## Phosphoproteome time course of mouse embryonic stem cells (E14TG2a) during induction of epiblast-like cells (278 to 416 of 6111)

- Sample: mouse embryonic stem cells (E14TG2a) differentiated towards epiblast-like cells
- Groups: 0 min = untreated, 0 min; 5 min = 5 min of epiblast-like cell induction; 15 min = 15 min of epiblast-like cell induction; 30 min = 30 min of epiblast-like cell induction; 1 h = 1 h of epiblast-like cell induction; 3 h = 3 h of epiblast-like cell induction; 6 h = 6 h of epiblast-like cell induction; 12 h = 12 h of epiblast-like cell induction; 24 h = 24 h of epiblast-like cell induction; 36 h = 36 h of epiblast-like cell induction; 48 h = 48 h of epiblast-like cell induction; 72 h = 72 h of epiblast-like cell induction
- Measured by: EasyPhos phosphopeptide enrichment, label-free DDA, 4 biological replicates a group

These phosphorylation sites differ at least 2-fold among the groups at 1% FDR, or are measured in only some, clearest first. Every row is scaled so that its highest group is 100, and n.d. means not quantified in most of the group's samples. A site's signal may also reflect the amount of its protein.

Gene	Residue	Protein id	Description	0 min	5 min	15 min	30 min	1 h	3 h	6 h	12 h	24 h	36 h	48 h	72 h
Reps1	S482	O54916	RalBP1-associated Eps domain-containing protein 1	67	100	71	74	56	20	11	8	12	14	8	12
Kmt2c	S2811	Q8BRH4	Histone-lysine N-methyltransferase	8	57	90	92	100	60	19	18	12	n.d.	n.d.	n.d.
Dtd1	S205	Q9DD18	D-aminoacyl-tRNA deacylase 1	10	12	14	15	10	13	8	11	14	18	37	100
Ahnak	S5504	E9Q616	AHNAK nucleoprotein	89	66	54	41	39	48	100	100	89	39	15	n.d.
Pdxdc1	T691	Q99K01	Pyridoxal-dependent decarboxylase domain-containing protein 1	17	86	100	83	91	62	45	29	29	37	37	46
Ythdc1	S119	E9Q5K9	YTH domain-containing protein 1	8	100	65	27	17	6	2	n.d.	1	1	n.d.	3
Prrc2b	S415	Q7TPM1	Protein PRRC2B	80	100	92	86	98	95	69	69	40	51	28	13
Itsn1	S971	Q9Z0R4	Intersectin-1	100	84	83	71	26	13	n.d.	n.d.	n.d.	13	10	17
Bcl9l	S939	Q67FY2	B-cell CLL/lymphoma 9-like protein	28	100	84	94	82	36	14	8	6	14	15	23
Cdca2	S207	Q14B71	Cell division cycle-associated protein 2	n.d.	69	62	100	31	31	9	9	7	35	8	15
Plekhg3	S1291	Q4VAC9	Pleckstrin homology domain-containing family G member 3	42	77	81	98	100	72	56	36	29	28	20	17
Pcdh1	S812	F7BJK1	Protocadherin 1	n.d.	n.d.	n.d.	n.d.	n.d.	n.d.	4	9	20	65	100	62
Ptpn3	S357 and/or S359	A2ALK8	Tyrosine-protein phosphatase non-receptor type 3	n.d.	10	13	8	9	12	16	29	31	41	59	100
Nfkb1	S452	P25799	Nuclear factor NF-kappa-B p105 subunit	50	50	44	100	65	51	83	77	44	12	n.d.	14
Hirip3	S96	Q8BLH7	HIRA-interacting protein 3	7	51	35	42	36	26	37	70	71	100	24	18
Pcif1	S144	P59114	mRNA (2'-O-methyladenosine-N(6)-)-methyltransferase	55	92	100	69	40	20	9	6	10	14	10	5
Phip	S674	Q8VDD9	PH-interacting protein	20	75	91	100	58	22	11	7	8	8	8	18
Dock5	S1832	B2RY04	Dedicator of cytokinesis protein 5	19	14	33	100	93	73	67	93	95	79	60	43
Shroom3	T243	Q9QXN0	Protein Shroom3	27	7	9	13	20	42	42	61	84	94	56	100
Myef2	S16	Q8C854	Myelin expression factor 2	7	19	17	9	10	10	10	11	10	11	100	69
Lima1	S367	Q9ERG0	LIM domain and actin-binding protein 1	77	100	88	76	40	26	23	14	14	23	12	16
Otud6a	S2	Q6IE21	OTU domain-containing protein 6A	100	72	70	66	58	55	57	51	49	39	25	13
Lmtk2	S615	Q3TYD6	Serine/threonine-protein kinase LMTK2	13	82	88	100	94	53	51	39	60	46	34	19
Map2k1	S222	P31938	Dual specificity mitogen-activated protein kinase kinase 1	70	70	100	42	18	9	6	7	3	5	5	6
Lmtk2	S611	Q3TYD6	Serine/threonine-protein kinase LMTK2	13	83	89	100	96	55	51	40	59	45	35	20
Ctnnd1	S899	P30999	Catenin delta-1	41	22	18	15	17	33	63	95	91	93	98	100
Acaca	S23	Q5SWU9	Acetyl-CoA carboxylase 1	10	72	72	100	87	39	6	4	3	42	34	11
Pfkfb2	S486	P70265	6-phosphofructo-2-kinase/fructose-2,6-bisphosphatase 2	35	100	96	75	62	52	47	34	14	14	11	n.d.
Edc4	S486	Q3UJB9	Enhancer of mRNA-decapping protein 4	100	88	64	60	26	13	17	30	7	9	4	5
Gkap1	S27	Q9JMB0	G kinase-anchoring protein 1	100	77	74	75	63	54	38	24	10	8	n.d.	12
Ints6	S800	Q6PCM2	Integrator complex subunit 6	n.d.	100	84	63	46	n.d.	n.d.	n.d.	n.d.	6	10	n.d.
Gm15091	S388	B1AZM2	Predicted gene 15091	73	52	57	54	51	70	75	85	100	59	35	12
Phf11	S169	A6H5X4	PHD finger protein 11	29	41	70	31	58	100	81	65	75	56	39	3
Plcb3	S542	P51432	1-phosphatidylinositol 4,5-bisphosphate phosphodiesterase beta-3	94	96	83	100	34	12	n.d.	n.d.	7	20	14	18
Rad18	S99 and/or S103	Q9QXK2	E3 ubiquitin-protein ligase RAD18	9	45	61	100	91	42	26	17	23	30	29	31
Pim2	T74	Q62070	Serine/threonine-protein kinase pim-2	n.d.	10	9	13	13	n.d.	5	10	15	100	72	61
Ei24	S326	Q61070	Etoposide-induced protein 2.4	12	30	37	44	64	60	62	63	100	70	53	29
Nhsl3	S952	A2A7S8	NHS-like protein 3	51	92	100	69	68	32	n.d.	6	n.d.	21	12	8
Epb41	S86 and/or S87	P48193	Protein 4.1	31	100	87	34	43	11	n.d.	n.d.	6	13	11	13
Kdm2b	S991	Q6P1G2	Lysine-specific demethylase 2B	27	28	21	5	19	20	22	37	100	53	26	16
Irs2	S1165	P81122	Insulin receptor substrate 2	12	5	4	9	4	25	31	20	14	23	36	100
Arhgef18	S1384	Q6P9R4	Rho guanine nucleotide exchange factor 18	8	100	72	68	66	29	8	n.d.	n.d.	5	n.d.	n.d.
Cabin1	T2121	G3X8Q1	Calcineurin-binding protein cabin-1	48	100	97	81	59	28	13	7	11	17	10	11
Tmem51	S156	Q99LG1	Transmembrane protein 51	100	60	48	48	28	45	47	38	19	5	4	12
Zc3hav1	S269	D3Z5I1	Zinc finger CCCH-type antiviral protein 1	51	100	58	82	55	37	37	48	32	7	3	n.d.
Apc	T2016 and/or S2021	Q61315	Adenomatous polyposis coli protein	66	87	72	100	28	19	18	19	12	16	n.d.	8
Add3	S677	Q9QYB5	Gamma-adducin	65	81	73	99	100	76	58	36	49	25	18	12
Kdm2b	S26	Q6P1G2	Lysine-specific demethylase 2B	n.d.	7	n.d.	n.d.	n.d.	n.d.	6	18	53	55	93	100
Zfc3h1	S356	B2RT41	Zinc finger, C3H1-type containing	22	79	59	100	36	17	13	8	11	16	11	13
Kars1	S592	Q99MN1	Lysine--tRNA ligase	10	8	7	18	23	46	49	47	47	61	92	100
Fgd1	S116	P52734	FYVE, RhoGEF and PH domain-containing protein 1	63	100	92	90	70	48	12	9	10	45	41	41
Slc20a1	S269	Q61609	Sodium-dependent phosphate transporter 1	6	9	1	9	12	27	37	63	97	100	65	31
Rhbdf2	S295	Q80WQ6	Inactive rhomboid protein 2	41	100	84	88	81	34	16	8	14	19	7	9
Inpp5d	T964	Q9ES52	Phosphatidylinositol 3,4,5-trisphosphate 5-phosphatase 1	32	74	81	100	98	77	57	57	52	47	34	13
Macroh2a1	S170	Q9QZQ8	Core histone macro-H2A.1	100	76	73	67	75	83	71	53	33	15	12	n.d.
Tex2	S269	Q6ZPJ0	Testis-expressed protein 2	9	94	85	100	91	43	11	10	9	21	15	13
Nelfa	T277	Q8BG30	Negative elongation factor A	39	94	100	97	43	14	12	6	10	18	13	17
Mcm6	S762	P97311	DNA replication licensing factor MCM6	25	25	25	10	11	12	10	11	11	8	100	92
Pikfyve	S20	Q9Z1T6	1-phosphatidylinositol 3-phosphate 5-kinase	10	85	99	100	86	51	25	18	25	35	19	18
Epha2	S893	Q03145	Ephrin type-A receptor 2	9	19	17	100	91	49	8	11	7	9	n.d.	n.d.
Foxn3	S97	Q499D0	Forkhead box protein N3	33	50	42	28	23	19	14	23	62	99	100	85
Ehmt2	S285	Q9Z148	Histone-lysine N-methyltransferase EHMT2	n.d.	41	77	100	66	11	9	11	20	23	22	10
Gpsm1	S491	Q6IR34	G-protein-signaling modulator 1	n.d.	4	5	10	10	7	5	13	11	39	53	100
Ranbp10	S361	Q6VN19	Ran-binding protein 10	9	30	32	42	67	81	77	89	83	83	100	98
Slc12a7	T973	Q9WVL3	Solute carrier family 12 member 7	97	56	60	52	59	68	100	89	53	19	15	11
L3mbtl3	T609	Q8BLB7	Lethal(3)malignant brain tumor-like protein 3	12	63	72	87	100	44	43	35	58	79	50	47
Grb10	S104	Q60760	Growth factor receptor-bound protein 10	5	11	n.d.	10	15	32	58	49	38	85	100	93
Alpk3	T1184	Q924C5	Alpha-protein kinase 3	87	n.d.	84	85	100	78	63	44	43	14	n.d.	4
Sub1	S12	P11031	Activated RNA polymerase II transcriptional coactivator p15	5	3	2	4	n.d.	n.d.	9	4	4	n.d.	36	100
Pdcd4	S457	Q61823	Programmed cell death protein 4	40	100	79	76	52	44	40	28	30	17	9	27
Zc3hav1	S344	D3Z5I1	Zinc finger CCCH-type antiviral protein 1	90	41	53	41	68	81	81	100	33	10	8	n.d.
Gpsm1	S490	Q6IR34	G-protein-signaling modulator 1	n.d.	4	5	9	10	7	5	13	11	37	50	100
Nhsl3	S317 and/or S320	A2A7S8	NHS-like protein 3	73	99	87	100	97	80	62	45	26	20	13	n.d.
Cd2ap	S458	Q9JLQ0	CD2-associated protein	49	13	12	41	28	34	65	100	53	35	77	68
Fbxo30	S383	Q8BJL1	F-box only protein 30	26	100	89	90	85	35	26	21	21	32	10	10
Nup98	T670	Q6PFD9	Nuclear pore complex protein Nup98-Nup96	34	91	100	81	66	38	32	22	31	36	27	23
Rps6kb1	T444	Q8BSK8	Ribosomal protein S6 kinase beta-1	12	100	84	82	77	32	19	17	5	29	17	25
Nhsl3	S325	A2A7S8	NHS-like protein 3	100	85	90	35	39	52	59	45	28	17	15	9
Pphln1	S222	Q8K2H1	Periphilin-1	7	n.d.	n.d.	n.d.	n.d.	n.d.	n.d.	11	9	41	75	100
Ivns1abp	T330	Q920Q8	Influenza virus NS1A-binding protein homolog	15	86	89	100	68	10	6	5	6	3	4	7
Q91Z58	S433	Q91Z58	Uncharacterized protein C6orf132 homolog	17	13	12	9	n.d.	13	9	33	18	27	46	100
Map1b	S825	P14873	Microtubule-associated protein 1B	22	19	16	17	20	30	38	32	41	75	72	100
Arhgef16	T230 and/or S231	Q3U5C8	Rho guanine nucleotide exchange factor 16	n.d.	n.d.	n.d.	6	13	10	12	7	n.d.	7	28	100
Wdr62	S1234	Q3U3T8	WD repeat-containing protein 62	15	100	96	81	67	29	7	5	4	13	8	6
Fam193a	S958	M0QWZ1	Protein FAM193A	20	50	79	81	100	51	29	21	28	34	15	16
Hspb1	S86	P14602	Heat shock protein beta-1	83	100	66	55	21	5	3	4	9	8	9	2
Zfp532	S346	S4R2I9	Zinc finger protein 532	19	17	18	24	23	22	27	57	81	100	79	52
Nelfe	S115	P19426	Negative elongation factor E	94	100	88	47	11	12	9	12	15	27	32	31
Ttc28	S2098	Q80XJ3	Tetratricopeptide repeat protein 28	26	59	57	47	71	100	78	57	36	13	n.d.	n.d.
Ei24	S330	Q61070	Etoposide-induced protein 2.4	13	30	38	45	63	60	61	63	100	70	53	29
Utf1	S12	Q6J1H4	Undifferentiated embryonic cell transcription factor 1	10	6	10	8	10	14	34	52	83	100	89	81
Rell1	S162	Q8K2J7	RELT-like protein 1	11	87	88	100	60	52	32	17	18	11	7	15
Kdm2b	S984	Q6P1G2	Lysine-specific demethylase 2B	28	30	22	5	20	21	24	39	100	56	27	17
Nhsl3	S886	A2A7S8	NHS-like protein 3	51	100	88	79	81	59	42	21	19	27	12	11
Frs2	S327	Q8C180	Fibroblast growth factor receptor substrate 2	24	90	100	83	96	47	11	13	10	27	11	17
Ott	S384	Q62012	Ott protein	76	76	73	90	84	83	82	100	77	41	32	9
Llgl1	S992	Q80Y17	Lethal(2) giant larvae protein homolog 1	100	60	39	41	30	19	11	10	13	11	13	15
Tpr	S2223	F6ZDS4	Nucleoprotein TPR	74	100	90	76	73	30	11	7	8	11	13	16
Ssbp3	T360	Q9D032	Single-stranded DNA-binding protein 3	13	66	64	59	40	30	14	18	39	71	81	100
Gm10439	S368	A2AJU2	Predicted gene 10439	72	75	70	89	84	84	83	100	76	41	31	8
Ncbp1	S22	Q3UYV9	Nuclear cap-binding protein subunit 1	22	82	84	100	88	41	23	12	14	31	20	21
Nelfa	S363	Q8BG30	Negative elongation factor A	44	68	100	72	61	26	22	12	20	18	16	29
Arhgef26	S79	D3YYY8	Rho guanine nucleotide exchange factor 26	39	55	50	74	100	60	76	67	42	29	11	13
Pcdh1	S823	F7BJK1	Protocadherin 1	n.d.	n.d.	n.d.	n.d.	n.d.	n.d.	2	9	39	61	100	93
Map1b	S1793	P14873	Microtubule-associated protein 1B	15	56	65	77	91	90	59	41	44	89	98	100
Arhgap17	S739	Q3UIA2	Rho GTPase-activating protein 17	73	100	82	62	49	35	31	33	28	11	24	12
Brca1	T503	P48754	Breast cancer type 1 susceptibility protein homolog	32	100	71	70	38	14	13	12	16	44	22	19
Tbc1d10b	S673	Q8BHL3	TBC1 domain family member 10B	37	89	100	54	29	23	22	15	19	24	12	13
Map1s	S670	Q8C052	Microtubule-associated protein 1S	24	100	82	62	51	19	13	6	13	23	16	26
Gab1	S440	Q9QYY0	GRB2-associated-binding protein 1	14	n.d.	n.d.	n.d.	n.d.	7	18	45	28	100	60	15
Pdxdc1	T687	Q99K01	Pyridoxal-dependent decarboxylase domain-containing protein 1	16	85	100	85	94	67	51	35	35	41	43	47
Znf608	S963	Q56A10	Zinc finger protein 608	n.d.	n.d.	n.d.	n.d.	n.d.	n.d.	n.d.	n.d.	4	16	37	100
Zc3h11a	S289	Q6NZF1	Zinc finger CCCH domain-containing protein 11A	49	100	93	79	33	15	13	6	9	21	12	11
Gprasp1	S626	Q5U4C1	G-protein coupled receptor-associated sorting protein 1	59	7	5	14	17	36	56	100	73	27	34	43
Elf4	S633	Q9Z2U4	ETS-related transcription factor Elf-4	48	52	100	80	67	32	33	23	15	5	5	n.d.
Cobl	S235	Q5NBX1	Protein cordon-bleu	64	69	100	88	71	48	22	60	51	36	11	2
Znf687	S374	Q9D2D7	Zinc finger protein 687	24	100	45	91	57	26	19	12	8	5	18	65
Sh3bp1	T534	P55194	SH3 domain-binding protein 1	88	100	72	83	81	n.d.	67	50	25	15	n.d.	8
Kif15	T1144	Q6P9L6	Kinesin-like protein KIF15	6	90	92	100	87	28	11	5	9	15	11	15
Slc38a1	S52	Q8K2P7	Sodium-coupled neutral amino acid symporter 1	7	17	18	18	12	15	18	22	34	77	100	46
Pnn	S66	O35691	Pinin	67	100	64	33	12	7	7	9	9	12	18	16
Tomm34	S186	Q9CYG7	Mitochondrial import receptor subunit TOM34	18	22	22	31	30	38	27	25	34	69	100	100
Q922M7	S193	Q922M7	Ashwin	19	67	68	97	100	47	25	16	15	23	23	31
Eya3	S194	P97480	Eyes absent homolog	8	73	100	99	82	25	8	n.d.	n.d.	5	n.d.	n.d.
Phactr4	S148	Q501J7	Phosphatase and actin regulator 4	29	100	98	92	86	31	21	29	11	30	16	20
Lsr	S588 and/or S591	Q99KG5	Lipolysis-stimulated lipoprotein receptor	32	18	14	16	16	22	27	27	34	83	100	84
Utf1	S25	Q6J1H4	Undifferentiated embryonic cell transcription factor 1	7	12	14	23	19	14	13	40	75	100	67	68
Adam17	S794	Q9Z0F8	Disintegrin and metalloproteinase domain-containing protein 17	100	15	17	n.d.	12	22	44	77	48	47	50	48
Kif23	S860	E9Q5G3	Kinesin-like protein KIF23	46	23	15	24	25	23	25	44	63	66	100	93
Itsn1	S895	Q9Z0R4	Intersectin-1	100	77	55	80	60	38	37	31	29	18	16	19
Ptpn14	S578	Q62130	Tyrosine-protein phosphatase non-receptor type 14	25	11	15	10	10	8	12	29	41	43	32	100
Ppfibp1	S957	Q8C8U0	Liprin-beta-1	5	59	72	100	72	49	36	44	37	53	44	53
Cabin1	T2123	G3X8Q1	Calcineurin-binding protein cabin-1	31	100	69	54	33	23	4	6	6	15	7	6
Rps6ka3	S375	P18654	Ribosomal protein S6 kinase alpha-3	9	59	50	100	86	34	2	n.d.	n.d.	11	3	5
Cgnl1	S443	Q6AW69	Cingulin-like protein 1	n.d.	15	15	21	20	n.d.	8	34	70	100	96	51
Fbxo15	S99	Q9QZN0	F-box only protein 15	100	77	61	57	47	44	40	22	22	10	n.d.	n.d.
Asap1	S858	Q9QWY8	Arf-GAP with SH3 domain, ANK repeat and PH domain-containing protein 1	72	100	90	95	82	49	37	28	30	36	25	17
Lig1	S65	P37913	DNA ligase 1	54	94	100	94	40	15	16	14	16	28	29	28
Ranbp2	S2294	Q9ERU9	E3 SUMO-protein ligase RanBP2	n.d.	1	4	n.d.	2	4	22	12	23	31	27	100